## Protein content of extracellular vesicle subtypes from human MDA-MB-231 breast cancer cells (rows 1–270 of 4328)

MDA-MB-231 is a human triple-negative breast cancer line with a mesenchymal, highly migratory phenotype. Vesicles released into its medium were separated into small EVs, a large-EV pellet, blebbisomes and motile vesicles (MoVes). Blebbisomes are very large vesicles that themselves actively bleb. MoVes are 2–5 µm vesicles shed from the retracting trailing edge of migrating cells and are reported to contain genomic DNA and whole organelles, including mitochondria.

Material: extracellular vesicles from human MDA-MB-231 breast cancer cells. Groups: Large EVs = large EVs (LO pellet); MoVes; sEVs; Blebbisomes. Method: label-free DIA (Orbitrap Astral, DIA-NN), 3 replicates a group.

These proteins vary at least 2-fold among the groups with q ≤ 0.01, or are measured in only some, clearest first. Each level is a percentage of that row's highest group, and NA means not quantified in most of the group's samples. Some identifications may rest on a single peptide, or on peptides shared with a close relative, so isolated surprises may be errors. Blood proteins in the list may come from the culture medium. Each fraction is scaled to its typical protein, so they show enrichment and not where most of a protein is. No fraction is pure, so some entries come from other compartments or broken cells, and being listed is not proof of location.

Gene,Protein id,Name,Large EVs,MoVes,sEVs,Blebbisomes
UQCRB,P14927,Cytochrome b-c1 complex subunit 7,31,100,<1,83
IMMT,Q16891,MICOS complex subunit MIC60,37,100,<1,84
HSPD1,P10809,"60 kDa heat shock protein, mitochondrial",35,100,<1,52
GPD2,P43304,"Glycerol-3-phosphate dehydrogenase, mitochondrial",77,100,<1,72
STOML2,Q9UJZ1,"Stomatin-like protein 2, mitochondrial",36,100,<1,78
UQCRC2,P22695,"Cytochrome b-c1 complex subunit 2, mitochondrial",34,100,<1,84
SLC25A24,Q6NUK1,Mitochondrial adenyl nucleotide antiporter SLC25A24,25,100,<1,70
UQCR10,Q9UDW1,Cytochrome b-c1 complex subunit 9,28,100,<1,74
ATAD3A,Q9NVI7,ATPase family AAA domain-containing protein 3A,28,100,<1,92
TMEM126A,Q9H061,Transmembrane protein 126A,23,100,<1,72
ATP5PD,O75947,"ATP synthase peripheral stalk subunit d, mitochondrial",32,100,<1,67
ATP5PO,P48047,"ATP synthase peripheral stalk subunit OSCP, mitochondrial",25,78,<1,100
PHB2,Q99623,Prohibitin-2,71,79,<1,100
FAM210A,Q96ND0,Protein FAM210A,52,100,<1,91
VDAC1,P21796,Non-selective voltage-gated ion channel VDAC1,39,100,<1,55
SFXN1,Q9H9B4,Sideroflexin-1,29,100,<1,96
GOT2,P00505,"Aspartate aminotransferase, mitochondrial",32,100,<1,39
COX4I1,P13073,"Cytochrome c oxidase subunit 4 isoform 1, mitochondrial",31,100,<1,83
VDAC2,P45880,Non-selective voltage-gated ion channel VDAC2,45,100,<1,57
SLC25A1,P53007,"Tricarboxylate transport protein, mitochondrial",41,100,<1,94
CYC1,P08574,"Cytochrome c1, heme protein, mitochondrial",21,100,<1,56
MGST3,O14880,"Glutathione S-transferase 3, mitochondrial",30,81,<1,100
CEP290,O15078,Centrosomal protein of 290 kDa,100,19,<1,<1
GHITM,Q9H3K2,Growth hormone-inducible transmembrane protein,51,100,<1,65
UQCRC1,P31930,"Cytochrome b-c1 complex subunit 1, mitochondrial",36,100,<1,68
NDUFB1,O75438,NADH dehydrogenase [ubiquinone] 1 beta subcomplex subunit 1,22,100,<1,85
MT-CYB,P00156,Cytochrome b,98,100,<1,54
NDUFB4,O95168,NADH dehydrogenase [ubiquinone] 1 beta subcomplex subunit 4,27,100,<1,71
ATP5F1D,P30049,"ATP synthase F(1) complex subunit delta, mitochondrial",11,100,<1,57
ATP5F1A,P25705,"ATP synthase F(1) complex subunit alpha, mitochondrial",33,100,<1,37
MT-CO2,P00403,Cytochrome c oxidase subunit 2,31,100,<1,82
COL18A1,P39060,Collagen alpha-1(XVIII) chain,100,1,49,<1
UQCRQ,O14949,Cytochrome b-c1 complex subunit 8,26,78,<1,100
AGK,Q53H12,"Acylglycerol kinase, mitochondrial",33,100,<1,86
PHB1,P35232,Prohibitin 1,69,83,<1,100
NFU1,Q9UMS0,"NFU1 iron-sulfur cluster scaffold homolog, mitochondrial",18,100,<1,39
SLC25A13,Q9UJS0,"Electrogenic aspartate/glutamate antiporter SLC25A13, mitochondrial",68,100,<1,89
SLC25A6,P12236,ADP/ATP translocase 3,51,100,<1,83
SLC25A3,Q00325,Solute carrier family 25 member 3,38,100,<1,84
MTCH2,Q9Y6C9,Mitochondrial carrier homolog 2,29,100,<1,82
GLUD1,P00367,"Glutamate dehydrogenase 1, mitochondrial",42,100,<1,50
HSPG2,P98160,Basement membrane-specific heparan sulfate proteoglycan core protein,100,2,89,<1
DLST,P36957,"Dihydrolipoyllysine-residue succinyltransferase component of 2-oxoglutarate dehydrogenase complex, mitochondrial",22,100,<1,51
SLC25A22,Q9H936,Mitochondrial glutamate carrier 1,23,100,<1,94
CHCHD3,Q9NX63,MICOS complex subunit MIC19,34,100,<1,82
SFXN3,Q9BWM7,Sideroflexin-3,39,87,<1,100
SOD2,P04179,"Superoxide dismutase [Mn], mitochondrial",20,100,<1,31
VDAC3,Q9Y277,Non-selective voltage-gated ion channel VDAC3,79,100,<1,46
ATP5F1C,P36542,"ATP synthase F(1) complex subunit gamma, mitochondrial",20,100,<1,57
CYCS,P99999,Cytochrome c,14,100,<1,47
MTCH1,Q9NZJ7,Mitochondrial carrier homolog 1,37,100,<1,62
SLC25A33,Q9BSK2,Solute carrier family 25 member 33,42,100,<1,57
TIMM22,Q9Y584,Mitochondrial import inner membrane translocase subunit Tim22,31,100,<1,70
EMC6,Q9BV81,ER membrane protein complex subunit 6,57,100,<1,33
ECI1,P42126,"Enoyl-CoA delta isomerase 1, mitochondrial",22,100,<1,54
MTX2,O75431,Metaxin-2,35,100,<1,79
LETM1,O95202,Mitochondrial proton/calcium exchanger protein,35,100,<1,75
CCDC90B,Q9GZT6,"Coiled-coil domain-containing protein 90B, mitochondrial",36,100,<1,92
MDH2,P40926,"Malate dehydrogenase, mitochondrial",29,100,1,37
SQOR,Q9Y6N5,"Sulfide:quinone oxidoreductase, mitochondrial",17,100,1,55
COX6C,P09669,Cytochrome c oxidase subunit 6C,46,100,<1,91
H1-4,P10412,Histone H1.4,6,<1,100,4
ABCB7,O75027,"Iron-sulfur clusters transporter ABCB7, mitochondrial",59,100,<1,76
NNT,Q13423,"NAD(P) transhydrogenase, mitochondrial",40,91,<1,100
MRPL12,P52815,Large ribosomal subunit protein bL12m,24,100,1,66
COA3,Q9Y2R0,"Cytochrome c oxidase assembly factor 3 homolog, mitochondrial",28,100,<1,81
TMEM160,Q9NX00,Transmembrane protein 160,38,100,<1,58
IKBIP,Q70UQ0,Inhibitor of nuclear factor kappa-B kinase-interacting protein,54,100,1,49
PTCD3,Q96EY7,Small ribosomal subunit protein mS39,18,100,<1,55
SLC25A5,P05141,ADP/ATP translocase 2,54,100,<1,53
AGRN,O00468,Agrin,100,2,38,<1
COX5B,P10606,"Cytochrome c oxidase subunit 5B, mitochondrial",28,100,<1,76
PRDX3,P30048,"Thioredoxin-dependent peroxide reductase, mitochondrial",16,100,1,48
TOMM40,O96008,Mitochondrial import receptor subunit TOM40 homolog,37,100,<1,72
NDUFB10,O96000,NADH dehydrogenase [ubiquinone] 1 beta subcomplex subunit 10,25,100,<1,64
COX7C,P15954,"Cytochrome c oxidase subunit 7C, mitochondrial",64,100,<1,62
NDUFB8,O95169,"NADH dehydrogenase [ubiquinone] 1 beta subcomplex subunit 8, mitochondrial",48,98,<1,100
SLIRP,Q9GZT3,"SRA stem-loop-interacting RNA-binding protein, mitochondrial",9,100,1,61
NDUFS3,O75489,"NADH dehydrogenase [ubiquinone] iron-sulfur protein 3, mitochondrial",26,100,1,79
NDUFA13,Q9P0J0,NADH dehydrogenase [ubiquinone] 1 alpha subcomplex subunit 13,25,92,<1,100
TMEM43,Q9BTV4,Transmembrane protein 43,56,100,1,39
DNAJC19,Q96DA6,Mitochondrial import inner membrane translocase subunit TIM14,36,100,<1,75
TIMM50,Q3ZCQ8,Mitochondrial import inner membrane translocase subunit TIM50,16,100,<1,89
DHODH,Q02127,"Dihydroorotate dehydrogenase (quinone), mitochondrial",45,100,<1,98
FN1,P02751,Fibronectin,9,2,100,1
UQCRFS1,P47985,"Cytochrome b-c1 complex subunit Rieske, mitochondrial",42,100,<1,86
ECHS1,P30084,"Enoyl-CoA hydratase, mitochondrial",12,100,1,56
SLC25A11,Q02978,Mitochondrial 2-oxoglutarate/malate carrier protein,58,100,<1,70
SLC25A10,Q9UBX3,Mitochondrial dicarboxylate carrier,39,100,<1,93
AK2,P54819,"Adenylate kinase 2, mitochondrial",32,100,1,35
MRPS22,P82650,Small ribosomal subunit protein mS22,37,100,1,54
MANF,P55145,Mesencephalic astrocyte-derived neurotrophic factor,39,100,1,35
NDUFS7,O75251,"NADH dehydrogenase [ubiquinone] iron-sulfur protein 7, mitochondrial",19,100,1,73
MRPL23,Q16540,Large ribosomal subunit protein uL23m,21,100,1,62
GRPEL1,Q9HAV7,"GrpE protein homolog 1, mitochondrial",14,100,2,51
NDUFA4,O00483,Cytochrome c oxidase subunit NDUFA4,19,87,<1,100
MRPL10,Q7Z7H8,Large ribosomal subunit protein uL10m,11,100,<1,49
SDHB,P21912,"Succinate dehydrogenase [ubiquinone] iron-sulfur subunit, mitochondrial",21,100,1,70
SLC25A12,O75746,"Electrogenic aspartate/glutamate antiporter SLC25A12, mitochondrial",82,100,<1,78
PRKCSH,P14314,Glucosidase 2 subunit beta,79,100,2,39
TMEM14C,Q9P0S9,Transmembrane protein 14C,43,100,1,79
MICOS13,Q5XKP0,MICOS complex subunit MIC13,27,65,<1,100
ATP5MK,Q96IX5,"ATP synthase F(0) complex subunit k, mitochondrial",42,100,<1,61
CALR,P27797,Calreticulin,74,100,1,36
TMEM65,Q6PI78,Transmembrane protein 65,70,100,<1,72
SEC11A,P67812,Signal peptidase complex catalytic subunit SEC11A,90,100,2,46
F10,P00742,Coagulation factor X,100,2,15,<1
OCIAD1,Q9NX40,OCIA domain-containing protein 1,43,100,2,70
HCCS,P53701,Holocytochrome c-type synthase,16,100,<1,47
AGPS,O00116,"Alkyldihydroxyacetonephosphate synthase, peroxisomal",21,100,1,47
SEC61B,P60468,Protein transport protein Sec61 subunit beta,42,100,1,48
NMES1,Q9C002,Normal mucosa of esophagus-specific gene 1 protein,9,54,1,100
NDUFB3,O43676,NADH dehydrogenase [ubiquinone] 1 beta subcomplex subunit 3,40,100,<1,57
DDOST,P39656,Dolichyl-diphosphooligosaccharide--protein glycosyltransferase 48 kDa subunit,62,100,2,48
NDUFB7,P17568,NADH dehydrogenase [ubiquinone] 1 beta subcomplex subunit 7,22,100,<1,59
SPP2,Q13103,Secreted phosphoprotein 24,100,<1,10,<1
NDUFS2,O75306,"NADH dehydrogenase [ubiquinone] iron-sulfur protein 2, mitochondrial",48,100,<1,67
LRPPRC,P42704,"Leucine-rich PPR motif-containing protein, mitochondrial",11,100,2,55
HADHA,P40939,"Trifunctional enzyme subunit alpha, mitochondrial",12,100,2,70
LGALS3BP,Q08380,Galectin-3-binding protein,2,2,100,1
SERPINF1,P36955,Pigment epithelium-derived factor,100,3,61,<1
CNPY2,Q9Y2B0,Protein canopy homolog 2,70,100,<1,38
CPT1A,P50416,"Carnitine O-palmitoyltransferase 1, liver isoform",23,100,2,61
PDIA4,P13667,Protein disulfide-isomerase A4,91,100,2,41
FAM53C,Q9NYF3,Protein FAM53C,100,3,14,1
DAD1,P61803,Dolichyl-diphosphooligosaccharide--protein glycosyltransferase subunit DAD1,78,100,1,33
APP,P05067,Amyloid-beta precursor protein,100,1,1,2
MRPS7,Q9Y2R9,Small ribosomal subunit protein uS7m,11,100,<1,61
STT3A,P46977,Dolichyl-diphosphooligosaccharide--protein glycosyltransferase subunit STT3A,94,100,2,46
SPCS3,P61009,Signal peptidase complex subunit 3,81,100,2,36
NDUFA5,Q16718,NADH dehydrogenase [ubiquinone] 1 alpha subcomplex subunit 5,22,100,<1,73
DAP3,P51398,Small ribosomal subunit protein mS29,13,100,1,62
TMEM11,P17152,"Transmembrane protein 11, mitochondrial",17,90,<1,100
COX7A2,P14406,"Cytochrome c oxidase subunit 7A2, mitochondrial",26,100,1,86
OGDH,Q02218,2-oxoglutarate dehydrogenase complex component E1,36,100,2,49
CPOX,P36551,"Oxygen-dependent coproporphyrinogen-III oxidase, mitochondrial",28,100,1,37
TIMM44,O43615,Mitochondrial import inner membrane translocase subunit TIM44,11,100,2,38
HSPE1,P61604,"10 kDa heat shock protein, mitochondrial",25,100,1,46
TRAP1,Q12931,"Heat shock protein 75 kDa, mitochondrial",40,100,3,40
PDIA3,P30101,Protein disulfide-isomerase A3,58,100,2,45
NDUFC2,O95298,NADH dehydrogenase [ubiquinone] 1 subunit C2,15,26,<1,100
SURF1,Q15526,Surfeit locus protein 1,38,100,<1,86
P4HB,P07237,Protein disulfide-isomerase,100,90,2,38
ERLIN2,O94905,Erlin-2,60,100,2,29
TMTC3,Q6ZXV5,Protein O-mannosyl-transferase TMTC3,84,100,1,53
EMC1,Q8N766,ER membrane protein complex subunit 1,63,100,2,43
CLPX,O76031,"ATP-dependent clpX-like chaperone, mitochondrial",17,100,2,41
MRPL4,Q9BYD3,Large ribosomal subunit protein uL4m,34,100,1,75
NDUFA10,O95299,"NADH dehydrogenase [ubiquinone] 1 alpha subcomplex subunit 10, mitochondrial",11,100,1,77
ELOVL5,Q9NYP7,Very long chain fatty acid elongase 5,49,100,2,51
STT3B,Q8TCJ2,Dolichyl-diphosphooligosaccharide--protein glycosyltransferase subunit STT3B,52,100,2,48
CKAP4,Q07065,Cytoskeleton-associated protein 4,72,100,3,52
HSPA9,P38646,"Stress-70 protein, mitochondrial",24,100,2,49
CANX,P27824,Calnexin,100,89,3,63
MRPL43,Q8N983,Large ribosomal subunit protein mL43,44,100,<1,58
MRPL41,Q8IXM3,Large ribosomal subunit protein mL41,14,100,1,75
SPCS2,Q15005,Signal peptidase complex subunit 2,79,100,2,41
MAGT1,Q9H0U3,Dolichyl-diphosphooligosaccharide--protein glycosyltransferase subunit MAGT1,47,100,1,47
ERLIN1,O75477,Erlin-1,47,100,3,34
NDUFS1,P28331,"NADH-ubiquinone oxidoreductase 75 kDa subunit, mitochondrial",34,100,2,55
ATP5PB,P24539,"ATP synthase peripheral stalk subunit b, mitochondrial",40,100,<1,70
SEC61A1,P61619,Protein transport protein Sec61 subunit alpha isoform 1,57,100,2,43
MAIP1,Q8WWC4,"m-AAA protease-interacting protein 1, mitochondrial",25,87,2,100
CLPTM1L,Q96KA5,Lipid scramblase CLPTM1L,56,100,2,58
ALDH18A1,P54886,Delta-1-pyrroline-5-carboxylate synthase,49,100,3,46
ALDH2,P05091,"Aldehyde dehydrogenase, mitochondrial",100,84,2,24
GPC1,P35052,Glypican-1,100,2,36,2
MPC2,O95563,Mitochondrial pyruvate carrier 2,93,100,<1,65
PTDSS1,P48651,Phosphatidylserine synthase 1,59,100,1,43
ETFDH,Q16134,"Electron transfer flavoprotein-ubiquinone oxidoreductase, mitochondrial",75,100,1,66
ECH1,Q13011,"Delta(3,5)-Delta(2,4)-dienoyl-CoA isomerase, mitochondrial",14,100,2,48
LACTB,P83111,"Serine beta-lactamase-like protein LACTB, mitochondrial",30,100,3,85
ELOVL1,Q9BW60,Very long chain fatty acid elongase 1,45,100,<1,37
NDUFV2,P19404,"NADH dehydrogenase [ubiquinone] flavoprotein 2, mitochondrial",24,100,<1,57
SLC25A4,P12235,ADP/ATP translocase 1,49,100,<1,57
C3,P01024,Complement C3,100,12,63,3
SFXN2,Q96NB2,Sideroflexin-2,36,85,1,100
HIGD1A,Q9Y241,"HIG1 domain family member 1A, mitochondrial",27,98,<1,100
SSR1,P43307,Translocon-associated protein subunit alpha,49,100,1,31
TMEM245,Q9H330,Transmembrane protein 245,59,100,2,42
C1QBP,Q07021,"Complement component 1 Q subcomponent-binding protein, mitochondrial",19,100,3,51
PRC1,O43663,Protein regulator of cytokinesis 1,21,75,3,100
ERP29,P30040,Endoplasmic reticulum resident protein 29,85,100,2,54
SEL1L,Q9UBV2,Protein sel-1 homolog 1,52,100,2,52
CLPTM1,O96005,Putative lipid scramblase CLPTM1,63,100,2,51
RPN1,P04843,Dolichyl-diphosphooligosaccharide--protein glycosyltransferase subunit 1,73,100,3,58
BDH1,Q02338,"D-beta-hydroxybutyrate dehydrogenase, mitochondrial",10,100,1,86
BCS1L,Q9Y276,Mitochondrial chaperone BCS1,50,100,<1,58
HSD17B4,P51659,Peroxisomal multifunctional enzyme type 2,39,100,3,41
MRPL21,Q7Z2W9,Large ribosomal subunit protein bL21m,29,100,1,62
MRPL17,Q9NRX2,Large ribosomal subunit protein bL17m,10,100,1,59
HMGA1,P17096,High mobility group protein HMG-I/HMG-Y,<1,1,100,2
ALG3,Q92685,"Dol-P-Man:Man(5)GlcNAc(2)-PP-Dol alpha-1,3-mannosyltransferase",51,100,2,42
MRPS27,Q92552,Small ribosomal subunit protein mS27,14,100,2,57
FKBP9,O95302,Peptidyl-prolyl cis-trans isomerase FKBP9,57,100,2,43
NOMO2,Q5JPE7,BOS complex subunit NOMO2,79,100,3,45
HIBADH,P31937,"3-hydroxyisobutyrate dehydrogenase, mitochondrial",27,100,2,43
MRPL47,Q9HD33,Large ribosomal subunit protein uL29m,42,100,<1,52
ACAD9,Q9H845,"Complex I assembly factor ACAD9, mitochondrial",33,100,3,55
HINT2,Q9BX68,Adenosine 5'-monophosphoramidase HINT2,8,100,2,40
UQCC1,Q9NVA1,Ubiquinol-cytochrome c reductase complex assembly factor 1,15,100,2,71
PRDX4,Q13162,Peroxiredoxin-4,49,100,3,33
SDHA,P31040,"Succinate dehydrogenase [ubiquinone] flavoprotein subunit, mitochondrial",22,100,3,72
RPN2,P04844,Dolichyl-diphosphooligosaccharide--protein glycosyltransferase subunit 2,99,100,3,65
LBR,Q14739,Delta(14)-sterol reductase LBR,45,100,3,55
HADHB,P55084,"Trifunctional enzyme subunit beta, mitochondrial",11,100,2,73
TFAM,Q00059,"Transcription factor A, mitochondrial",21,100,3,58
GPAA1,O43292,GPI-anchor transamidase component GPAA1,63,100,2,53
NDUFA3,O95167,NADH dehydrogenase [ubiquinone] 1 alpha subcomplex subunit 3,14,24,<1,100
NDUFAF2,Q8N183,NADH dehydrogenase [ubiquinone] 1 alpha subcomplex assembly factor 2,14,100,2,74
POLDIP2,Q9Y2S7,Polymerase delta-interacting protein 2,43,100,3,44
IGSF8,Q969P0,Immunoglobulin superfamily member 8,19,2,100,2
APMAP,Q9HDC9,Adipocyte plasma membrane-associated protein,82,100,3,55
DNAJC11,Q9NVH1,DnaJ homolog subfamily C member 11,63,100,<1,87
NRM,Q8IXM6,Nurim,62,100,2,46
TAPBP,O15533,Tapasin,38,100,2,52
GLRX5,Q86SX6,"Glutaredoxin-related protein 5, mitochondrial",46,100,1,37
TIMM9,Q9Y5J7,Mitochondrial import inner membrane translocase subunit Tim9,19,100,1,71
BAK1,Q16611,Bcl-2 homologous antagonist/killer,49,100,2,99
YME1L1,Q96TA2,ATP-dependent zinc metalloprotease YME1L1,40,100,2,79
OSTC,Q9NRP0,Oligosaccharyltransferase complex subunit OSTC,49,100,2,32
SRPRB,Q9Y5M8,Signal recognition particle receptor subunit beta,42,100,3,47
DLD,P09622,"Dihydrolipoyl dehydrogenase, mitochondrial",20,100,<1,42
ARRDC1,Q8N5I2,Arrestin domain-containing protein 1,4,2,100,3
TIMM10,P62072,Mitochondrial import inner membrane translocase subunit Tim10,22,100,1,67
TOR1AIP1,Q5JTV8,Torsin-1A-interacting protein 1,74,100,3,61
TRAM2,Q15035,Translocating chain-associated membrane protein 2,39,100,2,57
AIFM1,O95831,"Apoptosis-inducing factor 1, mitochondrial",22,100,3,52
MRPL15,Q9P015,Large ribosomal subunit protein uL15m,24,100,2,84
MRPL3,P09001,Large ribosomal subunit protein uL3m,10,100,<1,72
ROMO1,P60602,Reactive oxygen species modulator 1,21,100,<1,84
NDUFA9,Q16795,"NADH dehydrogenase [ubiquinone] 1 alpha subcomplex subunit 9, mitochondrial",33,100,<1,79
HDGF,P51858,Hepatoma-derived growth factor,100,2,6,2
DLAT,P10515,"Dihydrolipoyllysine-residue acetyltransferase component of pyruvate dehydrogenase complex, mitochondrial",20,100,3,51
MTHFD1L,Q6UB35,"Monofunctional C1-tetrahydrofolate synthase, mitochondrial",77,100,3,33
ERO1A,Q96HE7,ERO1-like protein alpha,54,100,4,39
TTC19,Q6DKK2,"Tetratricopeptide repeat protein 19, mitochondrial",16,100,2,54
FKBP2,P26885,Peptidyl-prolyl cis-trans isomerase FKBP2,66,100,2,50
MRPS15,P82914,Small ribosomal subunit protein uS15m,9,100,1,45
NDUFV1,P49821,"NADH dehydrogenase [ubiquinone] flavoprotein 1, mitochondrial",44,100,3,44
MACROH2A1,O75367,Core histone macro-H2A.1,24,3,100,11
PGAM5,Q96HS1,"Serine/threonine-protein phosphatase PGAM5, mitochondrial",27,100,3,83
ABCD3,P28288,ATP-binding cassette sub-family D member 3,47,100,1,60
MRPL49,Q13405,Large ribosomal subunit protein mL49,10,100,<1,62
TXNDC5,Q8NBS9,Thioredoxin domain-containing protein 5,52,100,3,44
MRPS18B,Q9Y676,Small ribosomal subunit protein mS40,15,100,1,48
PDF,Q9HBH1,"Peptide deformylase, mitochondrial",13,100,3,96
ABCB10,Q9NRK6,"ATP-binding cassette sub-family B member 10, mitochondrial",56,100,1,92
CISD2,Q8N5K1,CDGSH iron-sulfur domain-containing protein 2,46,100,3,54
MRPS23,Q9Y3D9,Small ribosomal subunit protein mS23,17,100,3,69
HM13,Q8TCT9,Signal peptide peptidase,63,100,3,44
SLC35A4,L0R6Q1,SLC35A4 upstream open reading frame protein,44,100,1,64
NUDT19,A8MXV4,Acyl-coenzyme A diphosphatase NUDT19,19,100,2,45
DNAJA3,Q96EY1,"DnaJ homolog subfamily A member 3, mitochondrial",23,100,2,43
APLP2,Q06481,Amyloid beta precursor like protein 2,100,4,3,7
PNPT1,Q8TCS8,"Polyribonucleotide nucleotidyltransferase 1, mitochondrial",23,100,4,51
CPNE8,Q86YQ8,Copine-8,12,4,100,3
TPM1,P09493,Tropomyosin alpha-1 chain,100,16,3,9
MLEC,Q14165,Malectin,82,100,4,54
DPY19L1,Q2PZI1,Protein C-mannosyl-transferase DPY19L1,70,100,1,37
PYCR2,Q96C36,Pyrroline-5-carboxylate reductase 2,15,100,2,38
PIGT,Q969N2,GPI-anchor transamidase component PIGT,58,100,3,41
PPIF,P30405,"Peptidyl-prolyl cis-trans isomerase F, mitochondrial",14,100,2,47
PIGS,Q96S52,GPI-anchor transamidase component PIGS,54,100,2,53
RBM47,A0AV96,RNA-binding protein 47,100,NA,<1,<1
ATP5MF,P56134,"ATP synthase F(0) complex subunit f, mitochondrial",51,100,<1,48
GPX8,Q8TED1,Probable glutathione peroxidase 8,49,100,2,65
NCLN,Q969V3,BOS complex subunit NCLN,77,100,2,55
SPARCL1,Q14515,SPARC-like protein 1,100,NA,<1,NA
TINAGL1,Q9GZM7,Tubulointerstitial nephritis antigen-like,85,3,100,1

Subunits of respiratory complex III and ATP synthase, VDAC1/2 and the MICOS protein MIC60 mostly peak in MoVes, remain high in blebbisomes and are close to not detected in small EVs. This pattern is consistent with whole mitochondria being carried in the larger vesicles. Desmoglein-2 instead peaks in small EVs.